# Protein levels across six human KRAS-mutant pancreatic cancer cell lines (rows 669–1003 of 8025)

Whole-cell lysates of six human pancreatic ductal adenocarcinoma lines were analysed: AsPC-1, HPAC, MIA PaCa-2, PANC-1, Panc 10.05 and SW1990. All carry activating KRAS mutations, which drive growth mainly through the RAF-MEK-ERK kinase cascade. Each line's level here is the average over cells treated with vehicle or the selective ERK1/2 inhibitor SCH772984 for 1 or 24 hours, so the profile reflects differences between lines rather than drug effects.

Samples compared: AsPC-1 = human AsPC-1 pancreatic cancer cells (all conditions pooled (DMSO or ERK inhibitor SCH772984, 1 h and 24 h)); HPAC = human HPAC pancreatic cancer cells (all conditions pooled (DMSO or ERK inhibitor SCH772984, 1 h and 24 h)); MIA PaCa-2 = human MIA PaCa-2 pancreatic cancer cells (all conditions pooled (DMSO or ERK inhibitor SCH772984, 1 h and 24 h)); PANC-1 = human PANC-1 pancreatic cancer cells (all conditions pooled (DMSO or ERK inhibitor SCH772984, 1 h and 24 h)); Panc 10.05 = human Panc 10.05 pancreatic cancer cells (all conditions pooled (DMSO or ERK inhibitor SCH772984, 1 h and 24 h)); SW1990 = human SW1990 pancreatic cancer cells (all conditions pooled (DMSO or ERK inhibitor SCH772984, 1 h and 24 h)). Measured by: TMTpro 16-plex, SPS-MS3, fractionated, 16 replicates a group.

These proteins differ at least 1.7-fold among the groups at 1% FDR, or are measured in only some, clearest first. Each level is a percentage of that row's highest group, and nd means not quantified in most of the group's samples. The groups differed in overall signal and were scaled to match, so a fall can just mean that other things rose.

symbol	accession	name	AsPC-1	HPAC	MIA PaCa-2	PANC-1	Panc 10.05	SW1990
GMIP	Q9P107	GEM-interacting protein	34	2	2	100	63	13
EIF4EBP1	Q13541	Eukaryotic translation initiation factor 4E-binding protein 1	21	10	19	9	2	100
AGRN	O00468	Agrin	14	97	2	18	100	83
TBC1D1	Q86TI0	TBC1 domain family member 1	nd	2	nd	2	100	nd
GSTM2	P28161	Glutathione S-transferase Mu 2	nd	2	8	100	nd	nd
PXMP4	Q9Y6I8	Peroxisomal membrane protein 4	28	nd	nd	2	nd	100
TWNK	Q96RR1	Twinkle mtDNA helicase	2	nd	39	100	56	nd
MED28	Q9H204	Mediator of RNA polymerase II transcription subunit 28	2	38	47	15	100	27
SMG6	Q86US8	Telomerase-binding protein EST1A	100	2	21	8	nd	13
CEMIP2	Q9UHN6	Cell surface hyaluronidase CEMIP2	41	100	nd	2	24	9
C19orf47	Q8N9M1	Uncharacterized protein C19orf47	nd	85	45	2	nd	100
P4HA2	O15460	Prolyl 4-hydroxylase subunit alpha-2	2	46	100	99	4	39
TDRD3	Q9H7E2	Tudor domain-containing protein 3	17	2	100	16	13	34
DMAC1	Q96GE9	Distal membrane-arm assembly complex protein 1	21	23	4	2	100	10
WDR41	Q9HAD4	WD repeat-containing protein 41	2	14	100	19	18	17
TRIM47	Q96LD4	E3 ubiquitin-protein ligase TRIM47	37	30	2	55	100	47
RUSC1	Q9BVN2	AP-4 complex accessory subunit RUSC1	nd	nd	30	2	100	31
APC	P25054	Adenomatous polyposis coli protein	100	3	5	12	2	11
THAP4	Q8WY91	Peroxynitrite isomerase THAP4	29	nd	14	27	2	100
IL6ST	P40189	Interleukin-6 receptor subunit beta	18	17	nd	100	38	2
PHF12	Q96QT6	PHD finger protein 12	nd	88	100	72	2	20
DPF2	Q92785	Zinc finger protein ubi-d4	10	98	2	100	50	18
FRA10AC1	Q70Z53	Protein FRA10AC1	34	34	87	100	4	2
THUMPD2	Q9BTF0	U6 snRNA (guanine-N(2))-methyltransferase THUMPD2	2	2	nd	100	22	nd
HAUS6	Q7Z4H7	HAUS augmin-like complex subunit 6	2	33	62	90	100	83
RAI14	Q9P0K7	Ankycorbin	9	100	6	2	47	66
ERCC1	P07992	DNA excision repair protein ERCC-1	15	4	100	36	20	2
SYTL4	Q96C24	Synaptotagmin-like protein 4	2	100	nd	nd	nd	74
FUCA1	P04066	Tissue alpha-L-fucosidase	12	100	28	40	2	16
TBCEL	Q5QJ74	Tubulin-specific chaperone cofactor E-like protein	2	45	17	29	100	20
CDH2	P19022	Cadherin-2	nd	nd	nd	2	nd	100
IFT80	Q9P2H3	Intraflagellar transport protein 80 homolog	10	2	86	22	94	100
AHDC1	Q5TGY3	Transcription factor Gibbin	12	100	45	5	2	21
FAM193B	Q96PV7	Protein FAM193B	nd	2	11	5	100	nd
HLA-A	P04439	HLA class I histocompatibility antigen, A alpha chain	20	2	12	29	100	56
TLE5	Q08117	TLE family member 5	nd	4	100	19	2	3
TPD52L1	Q16890	Tumor protein D53	9	22	2	nd	100	32
RECQL4	O94761	ATP-dependent DNA helicase Q4	10	100	20	2	nd	12
AREG	P15514	Amphiregulin	2	8	100	nd	33	nd
CDHR5	Q9HBB8	Cadherin-related family member 5	100	nd	23	27	nd	2
PKIA	P61925	cAMP-dependent protein kinase inhibitor alpha	nd	100	nd	36	55	2
HOOK1	Q9UJC3	Protein Hook homolog 1	nd	100	nd	2	74	91
ARL4C	P56559	ADP-ribosylation factor-like protein 4C	2	27	100	50	nd	4
SCNN1A	P37088	Epithelial sodium channel subunit alpha	nd	100	nd	nd	nd	2
DIPK2A	Q8NDZ4	Divergent protein kinase domain 2A	2	100	nd	68	nd	32
BRCA2	P51587	Breast cancer type 2 susceptibility protein	100	58	23	3	2	16
ABHD4	Q8TB40	(Lyso)-N-acylphosphatidylethanolamine lipase	nd	100	7	nd	nd	2
STK17A	Q9UEE5	Serine/threonine-protein kinase 17A	nd	3	100	19	2	96
PDF	Q9HBH1	Peptide deformylase, mitochondrial	59	28	100	68	89	2
HEATR6	Q6AI08	HEAT repeat-containing protein 6	6	100	81	12	2	48
SLFN5	Q08AF3	Schlafen family member 5	4	45	4	2	68	100
R3HDM4	Q96D70	R3H domain-containing protein 4	100	2	24	6	36	13
HKDC1	Q2TB90	Hexokinase HKDC1	100	5	6	2	9	5
TCEA3	O75764	Transcription elongation factor A protein 3	nd	17	6	100	nd	2
ISYNA1	Q9NPH2	Inositol-3-phosphate synthase 1	2	21	100	98	2	73
ZRSR2/ZRSR2P1	Q15696	U2 small nuclear ribonucleoprotein auxiliary factor 35 kDa subunit-related protein 2	25	68	51	70	2	100
GNAQ	P50148	Guanine nucleotide-binding protein G(q) subunit alpha	100	63	nd	35	9	2
PPL	O60437	Periplakin	5	55	2	37	56	100
ARHGEF16	Q5VV41	Rho guanine nucleotide exchange factor 16	100	72	2	2	62	18
B4GALT1	P15291	Beta-1,4-galactosyltransferase 1	61	100	2	6	10	18
CRTC1	Q6UUV9	CREB-regulated transcription coactivator 1	100	4	30	8	2	17
WDR73	Q6P4I2	Integrator complex assembly factor WDR73	13	16	100	30	2	8
TRIM24	O15164	Transcription intermediary factor 1-alpha	2	14	100	91	60	38
F3	P13726	Tissue factor	2	27	nd	nd	100	63
FHOD3	Q2V2M9	FH1/FH2 domain-containing protein 3	nd	44	38	100	nd	2
OCC1	Q8TAD7	Overexpressed in colon carcinoma 1 protein	100	nd	2	nd	3	9
CLDN1	O95832	Claudin-1	100	17	3	2	nd	62
TNFRSF21	O75509	Tumor necrosis factor receptor superfamily member 21	84	100	nd	nd	2	9
KIAA0753	Q2KHM9	Protein moonraker	100	9	21	74	3	2
KLHL36	Q8N4N3	Kelch-like protein 36	10	nd	nd	9	100	2
GNB1L	Q9BYB4	Guanine nucleotide-binding protein subunit beta-like protein 1	28	14	100	2	7	21
CMTM3	Q96MX0	CKLF-like MARVEL transmembrane domain-containing protein 3	100	2	51	44	nd	14
RTKN	Q9BST9	Rhotekin	94	17	2	71	100	58
SKIC2	Q15477	Superkiller complex protein 2	88	82	2	92	100	64
PFN2	P35080	Profilin-2	2	48	27	45	5	100
MICAL2	O94851	[F-actin]-monooxygenase MICAL2	100	26	2	51	11	20
EMC6	Q9BV81	ER membrane protein complex subunit 6	2	27	15	100	9	15
PRSS23	O95084	Serine protease 23	2	nd	2	100	4	22
HPF1	Q9NWY4	Histone PARylation factor 1	34	41	100	21	31	2
LZTR1	Q8N653	Leucine-zipper-like transcriptional regulator 1	3	16	100	2	nd	25
MAP2	P11137	Microtubule-associated protein 2	2	17	18	67	100	76
MRC2	Q9UBG0	C-type mannose receptor 2	2	13	100	78	nd	9
REL	Q04864	Proto-oncogene c-Rel	8	12	100	5	2	3
CCDC88A	Q3V6T2	Girdin	62	34	45	100	2	28
PLEKHA5	Q9HAU0	Pleckstrin homology domain-containing family A member 5	14	100	2	8	76	72
GABARAP	O95166	Gamma-aminobutyric acid receptor-associated protein	30	2	nd	31	100	15
CPVL	Q9H3G5	Probable serine carboxypeptidase CPVL	100	nd	4	2	nd	26
SPART	Q8N0X7	Spartin	nd	6	2	100	nd	35
NCOA4	Q13772	Nuclear receptor coactivator 4	17	100	14	16	2	27
FHL3	Q13643	Four and a half LIM domains protein 3	19	34	20	100	2	30
NEIL2	Q969S2	Endonuclease 8-like 2	nd	14	100	nd	nd	2
AMBRA1	Q9C0C7	Activating molecule in BECN1-regulated autophagy protein 1	100	15	61	54	2	69
LPGAT1	Q92604	Acyl-CoA:lysophosphatidylglycerol acyltransferase 1	100	2	4	5	7	5
NRIP1	P48552	Nuclear receptor-interacting protein 1	69	nd	100	44	2	91
TRMT10A	Q8TBZ6	tRNA methyltransferase 10 homolog A	2	100	11	21	4	92
PARP2	Q9UGN5	Poly [ADP-ribose] polymerase 2	2	52	39	8	100	27
NOSTRIN	Q8IVI9	Nostrin	100	92	nd	2	nd	nd
OGFOD3	Q6PK18	2-oxoglutarate and iron-dependent oxygenase domain-containing protein 3	5	73	2	100	nd	43
MAPK7	Q13164	Mitogen-activated protein kinase 7	15	nd	2	100	nd	24
POLG2	Q9UHN1	DNA polymerase subunit gamma-2	2	31	100	nd	nd	35
ANKRD22	Q5VYY1	Ankyrin repeat domain-containing protein 22	12	100	nd	nd	21	2
RFWD3	Q6PCD5	E3 ubiquitin-protein ligase RFWD3	nd	nd	38	100	2	7
MAP1LC3B/MAP1LC3B2	Q9GZQ8	Microtubule-associated protein 1 light chain 3 beta	28	100	3	12	17	2
RYBP	Q8N488	RING1 and YY1-binding protein	nd	100	10	2	6	3
PTPN3	P26045	Tyrosine-protein phosphatase non-receptor type 3	2	45	7	nd	100	nd
ALCAM	Q13740	CD166 antigen	2	75	nd	5	100	60
TGIF2	Q9GZN2	Homeobox protein TGIF2	nd	2	nd	nd	nd	100
NLRX1	Q86UT6	NLR family member X1	39	nd	100	28	17	2
IFIT3	O14879	Interferon-induced protein with tetratricopeptide repeats 3	11	14	2	15	100	45
MAPKBP1	O60336	Mitogen-activated protein kinase-binding protein 1	12	93	nd	nd	100	2
AP1S2	P56377	AP-1 complex subunit sigma-2	2	13	11	7	nd	100
DNAJC15	Q9Y5T4	DnaJ homolog subfamily C member 15	70	nd	60	100	54	2
KLC4	Q9NSK0	Kinesin light chain 4	100	21	5	4	2	48
RSBN1	Q5VWQ0	Lysine-specific demethylase 9	2	26	100	15	6	30
NOL4L	Q96MY1	Nucleolar protein 4-like	100	32	nd	2	nd	83
ABCC2	Q92887	ATP-binding cassette sub-family C member 2	24	nd	2	4	100	14
SYNJ1	O43426	Synaptojanin-1	23	2	100	17	nd	59
F2RL1	P55085	Proteinase-activated receptor 2	100	2	nd	nd	nd	nd
NUBPL	Q8TB37	Iron-sulfur cluster transfer protein NUBPL	33	100	19	4	53	2
TSPAN3	O60637	Tetraspanin-3	100	15	2	7	45	nd
VKORC1L1	Q8N0U8	Vitamin K epoxide reductase complex subunit 1-like protein 1	12	7	12	19	100	2
PLCB4	Q15147	1-phosphatidylinositol 4,5-bisphosphate phosphodiesterase beta-4	nd	2	nd	nd	100	46
ARHGAP21	Q5T5U3	Rho GTPase-activating protein 21	100	12	5	27	2	32
ASS1	P00966	Argininosuccinate synthase	48	100	16	10	2	50
SLC25A20	O43772	Mitochondrial carnitine/acylcarnitine carrier protein	100	23	18	52	2	17
ALS2CL	Q60I27	ALS2 C-terminal-like protein	18	100	nd	nd	2	64
ZER1	Q7Z7L7	Protein zer-1 homolog	59	nd	100	nd	48	2
FER1L6	Q2WGJ9	Fer-1-like protein 6	nd	100	2	nd	nd	14
TMEM163	Q8TC26	Transmembrane protein 163	nd	100	2	nd	nd	nd
CPTP	Q5TA50	Ceramide-1-phosphate transfer protein	69	100	51	72	9	2
VPS13D	Q5THJ4	Intermembrane lipid transfer protein VPS13D	2	4	19	17	100	41
CD55	P08174	Complement decay-accelerating factor	100	15	2	6	10	24
PABIR2	Q7Z309	PABIR family member 2	30	2	64	30	nd	100
PDCD2	Q16342	Programmed cell death protein 2	2	43	82	100	19	3
BTBD1	Q9H0C5	BTB/POZ domain-containing protein 1	40	68	38	100	2	21
PIKFYVE	Q9Y2I7	1-phosphatidylinositol 3-phosphate 5-kinase	23	nd	100	92	2	15
SAMD12	Q8N8I0	Sterile alpha motif domain-containing protein 12	2	40	nd	15	100	35
ALG6	Q9Y672	Dolichyl pyrophosphate Man9GlcNAc2 alpha-1,3-glucosyltransferase	69	20	20	100	14	2
PHF8	Q9UPP1	Histone lysine demethylase PHF8	9	nd	100	17	2	16
OFD1	O75665	Centriole and centriolar satellite protein OFD1	43	2	75	84	100	97
RASA3	Q14644	Ras GTPase-activating protein 3	6	24	8	100	2	39
CYP2S1	Q96SQ9	Cytochrome P450 2S1	35	100	nd	2	3	6
ANO10	Q9NW15	Anoctamin-10	42	100	15	56	2	52
CCDC71L	Q8N9Z2	Coiled-coil domain-containing protein 71L	nd	4	100	nd	23	2
HLA-E	P13747	HLA class I histocompatibility antigen, alpha chain E	80	2	6	49	100	78
ANKRD27	Q96NW4	Ankyrin repeat domain-containing protein 27	2	51	43	35	100	45
TNFRSF10B	O14763	Tumor necrosis factor receptor superfamily member 10B	100	14	2	2	nd	50
ABCC1	P33527	Multidrug resistance-associated protein 1	11	10	2	100	6	16
RNF126	Q9BV68	E3 ubiquitin-protein ligase RNF126	100	10	16	9	2	9
PPM1H	Q9ULR3	Protein phosphatase 1H	nd	2	2	100	97	nd
MAP7D3	Q8IWC1	MAP7 domain-containing protein 3	36	2	62	51	2	100
COQ7	Q99807	NADPH-dependent 3-demethoxyubiquinone 3-hydroxylase, mitochondrial	26	nd	7	100	nd	2
CENPE	Q02224	Centromere-associated protein E	2	66	100	100	14	72
NFIX	Q14938	Nuclear factor 1 X-type	21	2	46	19	26	100
SLC12A4	Q9UP95	Solute carrier family 12 member 4	99	2	19	51	26	100
LBH	Q53QV2	Protein LBH	27	100	nd	nd	nd	2
KDM6A	O15550	Lysine-specific demethylase 6A	40	nd	nd	28	100	2
DAPP1	Q9UN19	Dual adapter for phosphotyrosine and 3-phosphotyrosine and 3-phosphoinositide	nd	12	nd	nd	100	2
TGFB1	P01137	Transforming growth factor beta-1 proprotein	2	84	13	nd	100	85
ITPRIP	Q8IWB1	Inositol 1,4,5-trisphosphate receptor-interacting protein	30	3	nd	100	2	11
STING1	Q86WV6	Stimulator of interferon genes protein	100	20	nd	2	50	92
NAXD	Q8IW45	ATP-dependent (S)-NAD(P)H-hydrate dehydratase	16	25	12	2	7	100
MPDZ	O75970	Multiple PDZ domain protein	4	nd	2	50	4	100
RASSF8	Q8NHQ8	Ras association domain-containing protein 8	nd	nd	100	14	nd	2
PCGF3	Q3KNV8	Polycomb group RING finger protein 3	97	nd	100	27	nd	2
GSDME	O60443	Gasdermin-E	13	nd	21	59	2	100
PCSK6	P29122	Proprotein convertase subtilisin/kexin type 6	26	2	nd	100	nd	nd
RHBDF1	Q96CC6	Inactive rhomboid protein 1	100	2	nd	nd	nd	7
RIPK2	O43353	Receptor-interacting serine/threonine-protein kinase 2	2	61	11	100	100	39
CHUK	O15111	Inhibitor of nuclear factor kappa-B kinase subunit alpha	45	71	20	100	95	2
PLEKHG5	O94827	Pleckstrin homology domain-containing family G member 5	nd	nd	nd	100	nd	2
DPH1	Q9BZG8	2-(3-amino-3-carboxypropyl)histidine synthase subunit 1	12	2	100	80	nd	3
VGLL4	Q14135	Transcription cofactor vestigial-like protein 4	5	100	8	31	4	2
MAU2	Q9Y6X3	MAU2 chromatid cohesion factor homolog	39	100	29	35	90	2
WDR91	A4D1P6	WD repeat-containing protein 91	2	23	100	23	3	19
ICE2	Q659A1	Little elongation complex subunit 2	12	2	15	27	5	100
ACSF2	Q96CM8	Medium-chain acyl-CoA ligase ACSF2, mitochondrial	2	26	44	17	100	17
TUBGCP5	Q96RT8	Gamma-tubulin complex component 5	5	4	20	2	100	14
SPATA31C2/SPATA31C1	B4DYI2	Spermatogenesis-associated protein 31C2	8	2	3	100	22	3
CDC25C	P30307	M-phase inducer phosphatase 3	28	81	100	44	85	2
RABAC1	Q9UI14	Prenylated Rab acceptor protein 1	2	4	44	10	4	100
LTBP1	Q14766	Latent-transforming growth factor beta-binding protein 1	100	2	32	32	nd	nd
RGL2	O15211	Ral guanine nucleotide dissociation stimulator-like 2	nd	7	100	2	nd	12
USP25	Q9UHP3	Ubiquitin carboxyl-terminal hydrolase 25	32	nd	30	2	5	100
SLPI	P03973	Antileukoproteinase	26	20	nd	nd	2	100
RAB6D/RAB6C	Q53S08	Ras-related protein Rab-6D	95	2	50	42	100	73
HMOX1	P09601	Heme oxygenase 1	2	64	17	100	10	nd
PRKACB	P22694	cAMP-dependent protein kinase catalytic subunit beta	43	43	3	100	2	19
KIF16B	Q96L93	Kinesin-like protein KIF16B	100	14	3	35	2	40
HPS5	Q9UPZ3	BLOC-2 complex member HPS5	17	100	2	45	nd	6
GTPBP3	Q969Y2	5-taurinomethyluridine-[tRNA] synthase subunit GTPB3, mitochondrial	2	19	26	nd	100	17
CENPQ	Q7L2Z9	Centromere protein Q	42	30	2	nd	100	nd
TC2N	Q8N9U0	Tandem C2 domains nuclear protein	nd	100	nd	nd	nd	2
CDC37L1	Q7L3B6	Hsp90 co-chaperone Cdc37-like 1	nd	81	60	2	100	58
CA8	P35219	Carbonic anhydrase-related protein	nd	2	nd	100	nd	nd
ACYP1	P07311	Acylphosphatase-1	25	2	7	100	70	31
B3GLCT	Q6Y288	Beta-1,3-glucosyltransferase	44	9	2	57	nd	100
OSBPL5	Q9H0X9	Oxysterol-binding protein-related protein 5	100	nd	6	nd	nd	2
OPA3	Q9H6K4	Optic atrophy 3 protein	nd	100	2	68	11	7
ARRB1	P49407	Beta-arrestin-1	100	12	8	30	2	11
TMEM9B	Q9NQ34	Transmembrane protein 9B	34	nd	nd	10	100	2
UHRF2	Q96PU4	E3 ubiquitin-protein ligase UHRF2	2	43	100	6	26	82
LGALS9	O00182	Galectin-9	nd	2	nd	nd	7	100
MYH14	Q7Z406	Myosin-14	100	82	2	10	29	64
ZCCHC4	Q9H5U6	rRNA N(6)-adenosine-methyltransferase ZCCHC4	100	72	nd	73	98	2
TAB2	Q9NYJ8	TGF-beta-activated kinase 1 and MAP3K7-binding protein 2	100	51	10	34	2	58
ASPM	Q8IZT6	Abnormal spindle-like microcephaly-associated protein	2	22	80	9	74	100
PHYKPL	Q8IUZ5	5-phosphohydroxy-L-lysine phospho-lyase	58	2	100	nd	nd	49
TPRG1L	Q5T0D9	Tumor protein p63-regulated gene 1-like protein	67	62	nd	100	36	2
CDR2L	Q86X02	Cerebellar degeneration-related protein 2-like	nd	2	100	11	nd	60
KBTBD11	O94819	Kelch repeat and BTB domain-containing protein 11	100	nd	nd	nd	2	nd
ZNF468/ZNF28	Q5VIY5	Zinc finger protein 468	nd	nd	100	nd	2	nd
MLLT6	P55198	Protein AF-17	4	12	2	nd	100	nd
TEP1	Q99973	Telomerase protein component 1	100	24	2	5	51	96
ME1	P48163	NADP-dependent malic enzyme	2	100	76	71	79	28
UBN2	Q6ZU65	Ubinuclein-2	100	35	2	7	14	10
SAMD4B	Q5PRF9	Protein Smaug homolog 2	2	4	15	100	15	5
CLK1	P49759	Dual specificity protein kinase CLK1	2	44	100	51	5	13
TTL	Q8NG68	Tubulin--tyrosine ligase	2	41	100	5	nd	7
R3HDM1	Q15032	R3H domain-containing protein 1	nd	20	19	45	2	100
AIFM2	Q9BRQ8	Ferroptosis suppressor protein 1	2	100	28	32	42	15
BCOR	Q6W2J9	BCL-6 corepressor	100	83	37	60	nd	2
TXNIP	Q9H3M7	Thioredoxin-interacting protein	100	31	14	2	5	62
MICAL1	Q8TDZ2	[F-actin]-monooxygenase MICAL1	39	5	2	100	8	44
PPP1R14A	Q96A00	Protein phosphatase 1 regulatory subunit 14A	nd	nd	2	100	nd	nd
TINF2	Q9BSI4	TERF1-interacting nuclear factor 2	nd	3	54	nd	2	100
LXN	Q9BS40	Latexin	100	44	nd	100	11	2
AP1S3	Q96PC3	AP-1 complex subunit sigma-3	4	100	2	54	42	10
GALNT7	Q86SF2	N-acetylgalactosaminyltransferase 7	29	32	2	49	100	15
CALD1	Q05682	Caldesmon	nd	12	42	2	10	100
NNT	Q13423	NAD(P) transhydrogenase, mitochondrial	44	100	2	39	nd	39
ZNF646	O15015	Zinc finger protein 646	4	10	nd	19	100	3
CASP9	P55211	Caspase-9	nd	100	28	nd	nd	3
TAPBP	O15533	Tapasin	3	6	25	100	43	31
EPS8L1	Q8TE68	Epidermal growth factor receptor kinase substrate 8-like protein 1	7	100	nd	3	14	45
DPH5	Q9H2P9	Diphthine methyl ester synthase	53	94	100	30	3	24
FOXA2	Q9Y261	Hepatocyte nuclear factor 3-beta	3	nd	nd	100	nd	31
HSPBAP1	Q96EW2	HSPB1-associated protein 1	4	5	29	100	54	3
FOXO3	O43524	Forkhead box protein O3	100	50	3	19	55	84
LPIN3	Q9BQK8	Phosphatidate phosphatase LPIN3	nd	7	9	100	3	24
CEP57	Q86XR8	Centrosomal protein of 57 kDa	3	nd	nd	14	100	75
CD58	P19256	Lymphocyte function-associated antigen 3	100	19	3	12	3	46
MAPK8IP3	Q9UPT6	C-Jun-amino-terminal kinase-interacting protein 3	nd	nd	nd	nd	2	100
COL2A1	P02458	Collagen alpha-1(II) chain	nd	nd	6	100	nd	3
MAP7D2	Q96T17	MAP7 domain-containing protein 2	3	8	nd	100	nd	nd
ZBTB7A	O95365	Zinc finger and BTB domain-containing protein 7A	92	82	100	3	21	39
TNFRSF12A	Q9NP84	Tumor necrosis factor receptor superfamily member 12A	100	24	6	89	3	30
BTN2A1	Q7KYR7	Butyrophilin subfamily 2 member A1	3	nd	3	38	34	100
PASK	Q96RG2	PAS domain-containing serine/threonine-protein kinase	nd	6	3	100	51	nd
SQLE	Q14534	Squalene monooxygenase	3	65	13	32	100	18
BORCS5	Q969J3	BLOC-1-related complex subunit 5	34	23	100	58	34	3
TICRR	Q7Z2Z1	Treslin	100	3	30	4	4	47
EEPD1	Q7L9B9	Endonuclease/exonuclease/phosphatase family domain-containing protein 1	99	17	3	100	4	3
SGK3	Q96BR1	Serine/threonine-protein kinase Sgk3	7	8	nd	3	100	nd
FAAP100	Q0VG06	Fanconi anemia core complex-associated protein 100	nd	6	59	100	3	23
MTRF1	O75570	Peptide chain release factor 1, mitochondrial	100	7	31	3	nd	3
SHQ1	Q6PI26	Protein SHQ1 homolog	nd	42	44	14	100	3
DPYSL5	Q9BPU6	Dihydropyrimidinase-related protein 5	3	33	11	59	100	3
CTIF	O43310	CBP80/20-dependent translation initiation factor	nd	2	100	nd	nd	nd
FUT8	Q9BYC5	Alpha-(1,6)-fucosyltransferase	3	86	14	25	55	100
BRMS1	Q9HCU9	Breast cancer metastasis-suppressor 1	36	10	8	9	100	3
GLIPR2	Q9H4G4	Golgi-associated plant pathogenesis-related protein 1	nd	nd	100	96	59	3
ANKIB1	Q9P2G1	Ankyrin repeat and IBR domain-containing protein 1	16	100	3	20	nd	14
MSRA	Q9UJ68	Mitochondrial peptide methionine sulfoxide reductase	30	8	100	6	3	4
MTF2	Q9Y483	Metal-response element-binding transcription factor 2	13	3	20	13	5	100
CDS1	Q92903	Phosphatidate cytidylyltransferase 1	nd	100	nd	8	18	3
ITGA2	P17301	Integrin alpha-2	45	100	3	34	15	32
ZFAND2B	Q8WV99	AN1-type zinc finger protein 2B	71	28	19	100	8	3
CENPO	Q9BU64	Centromere protein O	13	3	23	20	30	100
CCNT2	O60583	Cyclin-T2	3	73	nd	100	38	33
HEXIM2	Q96MH2	Protein HEXIM2	nd	nd	11	nd	3	100
CUBN	O60494	Cubilin	3	nd	100	nd	nd	11
NPRL2	Q8WTW4	GATOR1 complex protein NPRL2	100	71	nd	3	nd	12
TCEANC2	Q96MN5	Transcription elongation factor A N-terminal and central domain-containing protein 2	nd	100	3	61	39	nd
KLHDC4	Q8TBB5	Kelch domain-containing protein 4	12	3	11	29	100	31
GATC	O43716	Glutamyl-tRNA(Gln) amidotransferase subunit C, mitochondrial	68	52	62	100	3	21
DENND11	A4D1U4	DENN domain-containing protein 11	nd	3	3	6	100	3
LDAF1	Q96B96	Lipid droplet assembly factor 1	100	46	7	42	3	54
TACC2	O95359	Transforming acidic coiled-coil-containing protein 2	23	31	5	100	3	15
TENT5A	Q96IP4	Terminal nucleotidyltransferase 5A	34	100	3	69	nd	nd
ENGASE	Q8NFI3	Cytosolic endo-beta-N-acetylglucosaminidase	47	nd	100	3	10	15
KATNA1	O75449	Katanin p60 ATPase-containing subunit A1	100	24	92	3	29	94
NRM	Q8IXM6	Nurim	100	50	7	nd	3	51
ABRAXAS1	Q6UWZ7	BRCA1-A complex subunit Abraxas 1	57	3	77	10	nd	100
PHLDB2	Q86SQ0	Pleckstrin homology-like domain family B member 2	7	10	21	3	58	100
PHYH	O14832	Phytanoyl-CoA dioxygenase, peroxisomal	100	12	69	31	9	3
SLC35E1	Q96K37	Solute carrier family 35 member E1	13	3	19	16	100	8
PARP10	Q53GL7	Protein mono-ADP-ribosyltransferase PARP10	4	nd	3	10	100	96
PIGX	Q8TBF5	GPI alpha-1,4-mannosyltransferase I, stabilizing subunit	100	3	6	9	72	3
WDR87	Q6ZQQ6	WD repeat-containing protein 87	22	70	57	100	3	53
PRKD1	Q15139	Serine/threonine-protein kinase D1	3	nd	4	100	3	24
DUSP4	Q13115	Dual specificity protein phosphatase 4	100	nd	nd	3	nd	98
ITGB6	P18564	Integrin beta-6	27	100	3	43	6	49
TRPC4AP	Q8TEL6	Short transient receptor potential channel 4-associated protein	3	nd	60	nd	56	100
FAM204A	Q9H8W3	Protein FAM204A	9	32	100	32	nd	3
NUDT6	P53370	Nucleoside diphosphate-linked moiety X motif 6	3	100	72	nd	nd	nd
SYNGR1	O43759	Synaptogyrin-1	nd	nd	33	3	nd	100
NDUFAF5	Q5TEU4	Arginine-hydroxylase NDUFAF5, mitochondrial	100	11	17	33	37	3
SPTLC3	Q9NUV7	Serine palmitoyltransferase 3	3	100	nd	nd	nd	11
TBC1D2B	Q9UPU7	TBC1 domain family member 2B	3	78	73	100	42	45
DGKH	Q86XP1	Diacylglycerol kinase eta	12	4	6	11	3	100
STBD1	O95210	Starch-binding domain-containing protein 1	nd	6	3	100	14	26
AHNAK2	Q8IVF2	Protein AHNAK2	38	21	18	44	3	100
CEP350	Q5VT06	Centrosome-associated protein 350	3	100	20	5	81	36
NOMO1	Q15155	BOS complex subunit NOMO1	100	4	3	7	nd	4
DEF6	Q9H4E7	Differentially expressed in FDCP 6 homolog	5	3	100	nd	5	82
KANSL3	Q9P2N6	KAT8 regulatory NSL complex subunit 3	24	52	72	3	100	9
QSOX1	O00391	Sulfhydryl oxidase 1	3	31	6	100	84	69
ESRP2	Q9H6T0	Epithelial splicing regulatory protein 2	55	27	3	13	100	10
DONSON	Q9NYP3	Protein downstream neighbor of Son	nd	7	45	3	9	100
STK17B	O94768	Serine/threonine-protein kinase 17B	95	100	3	6	36	3
TGFB1I1	O43294	Transforming growth factor beta-1-induced transcript 1 protein	3	4	12	20	nd	100
MZT2B	Q6NZ67	Mitotic-spindle organizing protein 2B	31	100	41	3	38	20
TAPT1	Q6NXT6	Transmembrane anterior posterior transformation protein 1 homolog	3	100	nd	13	15	12
RAP2C	Q9Y3L5	Ras-related protein Rap-2c	100	9	15	14	80	3
RAD51C	O43502	DNA repair protein RAD51 homolog 3	nd	3	100	3	nd	nd
PLCL2	Q9UPR0	Inactive phospholipase C-like protein 2	3	68	100	nd	5	nd
TPCN1	Q9ULQ1	Two pore channel protein 1	100	5	nd	15	3	nd
ZBTB24	O43167	Zinc finger and BTB domain-containing protein 24	nd	nd	28	3	nd	100
PIK3C2B	O00750	Phosphatidylinositol 4-phosphate 3-kinase C2 domain-containing subunit beta	30	100	nd	3	22	86
KCTD15	Q96SI1	BTB/POZ domain-containing protein KCTD15	100	17	3	68	nd	12
DPY19L1	Q2PZI1	Protein C-mannosyl-transferase DPY19L1	100	58	7	73	3	5
COPRS	Q9NQ92	Coordinator of PRMT5 and differentiation stimulator	9	32	53	100	3	13
MED31	Q9Y3C7	Mediator of RNA polymerase II transcription subunit 31	3	100	76	43	26	47
TLN2	Q9Y4G6	Talin-2	61	3	6	34	100	30
VPS41	P49754	Vacuolar protein sorting-associated protein 41 homolog	33	14	3	100	42	21
CASP8AP2	Q9UKL3	CASP8-associated protein 2	3	92	100	53	nd	4
FOXJ2	Q9P0K8	Forkhead box protein J2	3	28	5	nd	29	100
PRXL2A	Q9BRX8	Peroxiredoxin-like 2A	36	100	3	36	9	8
IFI30	P13284	Gamma-interferon-inducible lysosomal thiol reductase	12	11	25	100	3	7
WASF1	Q92558	Actin-binding protein WASF1	100	10	68	77	3	12
PPFIBP2	Q8ND30	Liprin-beta-2	100	nd	nd	54	nd	3
WFDC2	Q14508	WAP four-disulfide core domain protein 2	3	100	nd	nd	94	69
SNX21	Q969T3	Sorting nexin-21	3	nd	100	nd	nd	27
HEMK2	Q9Y5N5	Methyltransferase HEMK2	16	49	76	100	3	20